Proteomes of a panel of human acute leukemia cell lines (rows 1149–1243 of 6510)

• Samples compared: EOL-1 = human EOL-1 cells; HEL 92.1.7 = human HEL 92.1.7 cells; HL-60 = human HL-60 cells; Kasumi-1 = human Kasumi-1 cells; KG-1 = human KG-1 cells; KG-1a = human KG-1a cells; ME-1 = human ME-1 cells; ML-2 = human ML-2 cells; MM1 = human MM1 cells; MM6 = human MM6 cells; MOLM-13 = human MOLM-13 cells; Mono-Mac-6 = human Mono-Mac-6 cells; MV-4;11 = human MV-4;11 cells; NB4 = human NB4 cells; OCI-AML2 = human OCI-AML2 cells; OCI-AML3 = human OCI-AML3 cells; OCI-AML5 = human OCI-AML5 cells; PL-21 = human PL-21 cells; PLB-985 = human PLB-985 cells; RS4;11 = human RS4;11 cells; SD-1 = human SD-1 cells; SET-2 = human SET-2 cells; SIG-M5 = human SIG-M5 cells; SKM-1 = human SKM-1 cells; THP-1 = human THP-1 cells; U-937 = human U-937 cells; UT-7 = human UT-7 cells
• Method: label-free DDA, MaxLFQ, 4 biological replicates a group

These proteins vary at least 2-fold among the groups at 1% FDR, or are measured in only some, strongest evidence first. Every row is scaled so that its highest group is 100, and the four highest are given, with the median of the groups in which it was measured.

REEP6 (Receptor expression-enhancing protein 6) [Q96HR9]: MM1 (100), HEL 92.1.7 (91), MOLM-13 (83), OCI-AML5 (79), median of 17 (35); EVI2B (Protein EVI2B) [P34910]: Mono-Mac-6 (100), OCI-AML2 (81), SIG-M5 (66), MM1 (64), median of 21 (34); TMEM192 (Transmembrane protein 192) [Q8IY95]: HL-60 (100), ML-2 (60), PL-21 (51), OCI-AML5 (50), median of 27 (37); TCF3 (Transcription factor E2-alpha) [P15923]: RS4;11 (100), EOL-1 (49), KG-1a (36), UT-7 (35), median of 26 (20); POLE4 (DNA polymerase epsilon subunit 4) [Q9NR33]: NB4 (100), Mono-Mac-6 (85), PLB-985 (78), KG-1a (57), median of 25 (39); SIL1 (Nucleotide exchange factor SIL1) [Q9H173]: Kasumi-1 (100), ME-1 (67), SET-2 (63), SKM-1 (56), median of 25 (31); TOR1B (Torsin-1B) [O14657]: HL-60 (100), OCI-AML2 (81), ML-2 (80), MOLM-13 (74), median of 26 (36); CNPY2 (Protein canopy homolog 2) [Q9Y2B0]: HL-60 (100), Kasumi-1 (69), THP-1 (61), ME-1 (60), median of 27 (37); SHPK (Sedoheptulokinase) [Q9UHJ6]: OCI-AML3 (100), MOLM-13 (72), SD-1 (69), MV-4;11 (62), median of 25 (45); RPL30 (Large ribosomal subunit protein eL30) [P62888]: KG-1 (100), U-937 (98), SIG-M5 (83), OCI-AML5 (82), median of 27 (71); MYL6 (Myosin light polypeptide 6) [P60660]: THP-1 (100), MM1 (99), OCI-AML2 (94), ML-2 (90), median of 27 (63); DBI (Acyl-CoA-binding protein) [P07108]: Mono-Mac-6 (100), THP-1 (98), OCI-AML2 (92), U-937 (86), median of 27 (63); TAP2 (Antigen peptide transporter 2) [Q03519]: KG-1a (100), SD-1 (99), SET-2 (89), EOL-1 (70), median of 25 (42); ITM2C (Integral membrane protein 2C) [Q9NQX7]: NB4 (100), HL-60 (40), PLB-985 (37), OCI-AML5 (29), median of 12 (19); FLNA (Filamin-A) [P21333]: U-937 (100), PL-21 (86), ML-2 (73), MOLM-13 (70), median of 27 (55); TOR1A (Torsin-1A) [O14656]: HL-60 (100), ML-2 (83), OCI-AML2 (64), NB4 (62), median of 27 (38); DENND4A (C-myc promoter-binding protein) [Q7Z401]: MM1 (100), SD-1 (84), OCI-AML3 (84), ML-2 (77), median of 27 (42); TMSB4X (Thymosin beta-4) [P62328]: Mono-Mac-6 (100), MM1 (72), U-937 (66), OCI-AML2 (62), median of 27 (39); ATPAF1 (ATP synthase mitochondrial F1 complex assembly factor 1) [Q5TC12]: SET-2 (100), THP-1 (72), HEL 92.1.7 (52), SIG-M5 (44), median of 25 (22); EEA1 (Early endosome antigen 1) [Q15075]: OCI-AML3 (100), NB4 (92), ML-2 (78), OCI-AML2 (78), median of 27 (58); AGA (N(4)-(beta-N-acetylglucosaminyl)-L-asparaginase) [P20933]: MM1 (100), HL-60 (99), ML-2 (85), OCI-AML3 (75), median of 25 (36); SETX (Probable helicase senataxin) [Q7Z333]: RS4;11 (100), SET-2 (89), HL-60 (83), NB4 (72), median of 26 (50); HSPA2 (Heat shock-related 70 kDa protein 2) [P54652]: SET-2 (100), UT-7 (12), MV-4;11 (4), ML-2 (4), median of 14 (2); CRACR2A (EF-hand calcium-binding domain-containing protein 4B) [Q9BSW2]: PL-21 (100), HL-60 (67), RS4;11 (63), ML-2 (59), median of 27 (36); TOPBP1 (DNA topoisomerase 2-binding protein 1) [Q92547]: HEL 92.1.7 (100), PLB-985 (93), ML-2 (92), RS4;11 (92), median of 27 (62); LCLAT1 (Lysocardiolipin acyltransferase 1) [Q6UWP7]: HL-60 (100), PLB-985 (44), RS4;11 (41), SET-2 (35), median of 27 (25); DHX37 (Probable ATP-dependent RNA helicase DHX37) [Q8IY37]: ML-2 (100), SD-1 (100), HL-60 (99), SIG-M5 (95), median of 27 (60); DDT/DDTL (D-dopachrome decarboxylase) [P30046]: MM1 (100), SKM-1 (92), PLB-985 (70), ME-1 (67), median of 27 (44); TRPV2 (Transient receptor potential cation channel subfamily V member 2) [Q9Y5S1]: SD-1 (100), MV-4;11 (61), SET-2 (59), UT-7 (58), median of 23 (20).
H2BC21/H2BC11/H2BC3/… (Histone H2B type 2-E) [Q16778]: HEL 92.1.7 (100), OCI-AML2 (98), MOLM-13 (90), OCI-AML5 (70), median of 27 (39); DOCK7 (Dedicator of cytokinesis protein 7) [Q96N67]: HEL 92.1.7 (100), Kasumi-1 (61), ME-1 (48), SKM-1 (42), median of 27 (27); SPC25 (Kinetochore protein Spc25) [Q9HBM1]: HEL 92.1.7 (100), THP-1 (95), UT-7 (91), U-937 (82), median of 27 (52); MTR (Methionine synthase) [Q99707]: UT-7 (100), OCI-AML2 (85), SKM-1 (74), KG-1 (60), median of 27 (31); SH3BGRL3 (SH3 domain-binding glutamic acid-rich-like protein 3) [Q9H299]: UT-7 (100), KG-1a (95), HEL 92.1.7 (85), ME-1 (83), median of 27 (39); CNPY3 (Protein canopy homolog 3) [Q9BT09]: THP-1 (100), OCI-AML2 (86), MM1 (76), Mono-Mac-6 (73), median of 27 (42); SSR4 (Translocon-associated protein subunit delta) [P51571]: HL-60 (100), ME-1 (48), Mono-Mac-6 (47), MM6 (40), median of 27 (33); ERBIN (Erbin) [Q96RT1]: OCI-AML3 (100), SKM-1 (71), OCI-AML2 (62), MV-4;11 (62), median of 26 (44); ESD (S-formylglutathione hydrolase) [P10768]: HL-60 (100), PLB-985 (79), ME-1 (71), U-937 (67), median of 27 (43); PITRM1 (Presequence protease, mitochondrial) [Q5JRX3]: Kasumi-1 (100), U-937 (65), EOL-1 (59), ME-1 (56), median of 27 (37); CD53 (Leukocyte surface antigen CD53) [P19397]: SD-1 (100), UT-7 (34), Mono-Mac-6 (33), RS4;11 (31), median of 20 (20); AASS (Alpha-aminoadipic semialdehyde synthase, mitochondrial) [Q9UDR5]: RS4;11 (100), HEL 92.1.7 (19), KG-1a (13), SKM-1 (8), median of 13 (2); IMPA1 (Inositol monophosphatase 1) [P29218]: KG-1 (100), MOLM-13 (75), MM1 (58), RS4;11 (56), median of 27 (33); CLASP2 (CLIP-associating protein 2) [O75122]: MM1 (100), Mono-Mac-6 (62), MM6 (50), EOL-1 (46), median of 27 (24); CTPS2 (CTP synthase 2) [Q9NRF8]: RS4;11 (100), SET-2 (75), Kasumi-1 (68), HL-60 (63), median of 27 (40); SPTLC2 (Serine palmitoyltransferase 2) [O15270]: KG-1a (100), KG-1 (83), HEL 92.1.7 (77), MV-4;11 (74), median of 27 (38); OAS3 (2'-5'-oligoadenylate synthase 3) [Q9Y6K5]: ML-2 (100), KG-1a (25), MM6 (22), HEL 92.1.7 (10), median of 12 (5); CKS2 (Cyclin-dependent kinases regulatory subunit 2) [P33552]: NB4 (100), Kasumi-1 (91), KG-1a (77), MM6 (71), median of 26 (40); SSBP3 (Single-stranded DNA-binding protein 3) [Q9BWW4]: UT-7 (100), SET-2 (62), ME-1 (55), KG-1 (54), median of 20 (17); ALDH16A1 (Aldehyde dehydrogenase family 16 member A1) [Q8IZ83]: SET-2 (100), EOL-1 (91), MOLM-13 (79), U-937 (70), median of 27 (40); EEF1A2 (Elongation factor 1-alpha 2) [Q05639]: MV-4;11 (100), KG-1 (13), SKM-1 (13), MM6 (13), median of 20 (6); BCL2L1 (Bcl-2-like protein 1) [Q07817]: SET-2 (100), HEL 92.1.7 (85), UT-7 (73), SD-1 (24), median of 15 (15); HCLS1 (Hematopoietic lineage cell-specific protein) [P14317]: MM1 (100), OCI-AML2 (88), SIG-M5 (82), RS4;11 (74), median of 27 (53); SLC27A4 (Long-chain fatty acid transport protein 4) [Q6P1M0]: HL-60 (100), Kasumi-1 (64), KG-1 (55), Mono-Mac-6 (53), median of 27 (32); NXT2 (NTF2-related export protein 2) [Q9NPJ8]: HL-60 (100), PLB-985 (44), ME-1 (17), MM1 (15), median of 21 (8); HPCAL1 (Hippocalcin-like protein 1) [P37235]: NB4 (100), ME-1 (94), MV-4;11 (84), MOLM-13 (71), median of 27 (35); KRI1 (Protein KRI1 homolog) [Q8N9T8]: UT-7 (100), HEL 92.1.7 (82), NB4 (81), KG-1a (43), median of 27 (30); HDHD2 (Haloacid dehalogenase-like hydrolase domain-containing protein 2) [Q9H0R4]: MM1 (100), ME-1 (50), RS4;11 (45), OCI-AML3 (37), median of 27 (25); NMI (N-myc-interactor) [Q13287]: MM1 (100), SD-1 (84), THP-1 (82), OCI-AML3 (72), median of 27 (40).
HECTD1 (E3 ubiquitin-protein ligase HECTD1) [Q9ULT8]: SET-2 (100), UT-7 (78), U-937 (60), KG-1a (59), median of 27 (42); ARHGEF18 (Rho guanine nucleotide exchange factor 18) [Q6ZSZ5]: EOL-1 (100), ML-2 (76), PL-21 (66), MM1 (59), median of 27 (41); CCDC25 (Coiled-coil domain-containing protein 25) [Q86WR0]: MOLM-13 (100), SIG-M5 (90), U-937 (83), MM1 (81), median of 27 (54); PTPN7 (Tyrosine-protein phosphatase non-receptor type 7) [P35236]: KG-1a (100), OCI-AML2 (94), OCI-AML3 (91), UT-7 (70), median of 27 (48); ERAP1 (Endoplasmic reticulum aminopeptidase 1) [Q9NZ08]: ME-1 (100), THP-1 (76), RS4;11 (72), OCI-AML2 (51), median of 27 (27); GYG1 (Glycogenin-1) [P46976]: PL-21 (100), SKM-1 (81), OCI-AML5 (71), KG-1a (65), median of 27 (47); TMED8 (Protein TMED8) [Q6PL24]: MM1 (100), OCI-AML2 (74), MM6 (66), ME-1 (56), median of 27 (39); COQ8A (Atypical kinase COQ8A, mitochondrial) [Q8NI60]: OCI-AML5 (100), ME-1 (99), HL-60 (70), OCI-AML2 (68), median of 27 (37); IRAK3 (Interleukin-1 receptor-associated kinase 3) [Q9Y616]: MOLM-13 (100), MM1 (74), ML-2 (71), OCI-AML5 (69), median of 27 (41); PAXX (Protein PAXX) [Q9BUH6]: KG-1a (100), ML-2 (98), SKM-1 (87), KG-1 (64), median of 27 (40); ZNF451 (E3 SUMO-protein ligase ZNF451) [Q9Y4E5]: HEL 92.1.7 (100), EOL-1 (50), SET-2 (49), UT-7 (45), median of 26 (32); SYNJ2BP (Synaptojanin-2-binding protein) [P57105]: RS4;11 (100), SET-2 (100), KG-1a (84), SD-1 (72), median of 21 (47); UQCC2 (Ubiquinol-cytochrome c reductase complex assembly factor 2) [Q9BRT2]: HEL 92.1.7 (100), HL-60 (100), PL-21 (84), ME-1 (84), median of 27 (48); FAM210A (Protein FAM210A) [Q96ND0]: HL-60 (100), HEL 92.1.7 (50), MOLM-13 (43), U-937 (42), median of 27 (32); SUMF2 (Inactive C-alpha-formylglycine-generating enzyme 2) [Q8NBJ7]: Kasumi-1 (100), ME-1 (95), NB4 (74), HL-60 (73), median of 27 (51); CD81 (CD81 antigen) [P60033]: HL-60 (100), SKM-1 (80), ML-2 (59), OCI-AML5 (58), median of 26 (28); FGD3 (FYVE, RhoGEF and PH domain-containing protein 3) [Q5JSP0]: RS4;11 (100), MV-4;11 (68), OCI-AML3 (64), OCI-AML5 (62), median of 26 (44); AMPD2 (AMP deaminase 2) [Q01433]: HEL 92.1.7 (100), SKM-1 (58), KG-1 (58), SET-2 (56), median of 27 (27); ACACA (Acetyl-CoA carboxylase 1) [Q13085]: THP-1 (100), MOLM-13 (96), KG-1 (91), MV-4;11 (87), median of 27 (60); SDHAF2 (Succinate dehydrogenase assembly factor 2, mitochondrial) [Q9NX18]: PL-21 (100), OCI-AML3 (87), SET-2 (78), SIG-M5 (72), median of 25 (24); CNBP (CCHC-type zinc finger nucleic acid binding protein) [P62633]: KG-1a (100), RS4;11 (86), KG-1 (84), PL-21 (84), median of 27 (68); PYM1 (Partner of Y14 and mago) [Q9BRP8]: ML-2 (100), OCI-AML2 (95), OCI-AML3 (84), MV-4;11 (78), median of 27 (53); ERCC5 (DNA excision repair protein ERCC-5) [P28715]: Mono-Mac-6 (100), PL-21 (98), ML-2 (97), MM1 (91), median of 26 (54); UNC93B1 (Protein unc-93 homolog B1) [Q9H1C4]: MV-4;11 (100), SKM-1 (94), HL-60 (89), PLB-985 (87), median of 22 (49); LAMP2 (Lysosome-associated membrane glycoprotein 2) [P13473]: HL-60 (100), MM6 (99), U-937 (95), MM1 (88), median of 27 (51); NDUFB4 (NADH dehydrogenase [ubiquinone] 1 beta subcomplex subunit 4) [O95168]: HL-60 (100), MOLM-13 (78), EOL-1 (72), OCI-AML5 (68), median of 27 (45); MTMR6 (Phosphatidylinositol-3,5-bisphosphate 3-phosphatase MTMR6) [Q9Y217]: MOLM-13 (100), MM6 (71), Mono-Mac-6 (65), ML-2 (60), median of 27 (39); LNPK (Endoplasmic reticulum junction formation protein lunapark) [Q9C0E8]: HL-60 (100), KG-1a (93), ML-2 (64), NB4 (50), median of 27 (33); ARL6IP5 (PRA1 family protein 3) [O75915]: SD-1 (100), ME-1 (85), KG-1a (76), KG-1 (65), median of 27 (40).
TP53I11 (Tumor protein p53-inducible protein 11) [O14683]: NB4 (100), RS4;11 (47), SKM-1 (33), U-937 (28), median of 13 (12); GALT (Galactose-1-phosphate uridylyltransferase) [P07902]: MM1 (100), RS4;11 (66), ME-1 (66), Mono-Mac-6 (66), median of 25 (38); NUDT5 (ADP-sugar pyrophosphatase) [Q9UKK9]: MV-4;11 (100), ME-1 (69), Kasumi-1 (67), HEL 92.1.7 (66), median of 27 (38); EHD3 (EH domain-containing protein 3) [Q9NZN3]: HEL 92.1.7 (100), HL-60 (49), SET-2 (21), SD-1 (21), median of 26 (11); MLEC (Malectin) [Q14165]: HL-60 (100), NB4 (58), Kasumi-1 (54), ML-2 (53), median of 27 (30); HMGCL (Hydroxymethylglutaryl-CoA lyase, mitochondrial) [P35914]: MM1 (100), MOLM-13 (98), OCI-AML3 (60), KG-1 (60), median of 27 (38); FHL2 (Four and a half LIM domains protein 2) [Q14192]: HEL 92.1.7 (100), UT-7 (36), SKM-1 (9), OCI-AML5 (3), median of 5 (9); COMT (Catechol O-methyltransferase) [P21964]: ME-1 (100), MM1 (98), THP-1 (76), MV-4;11 (62), median of 27 (38).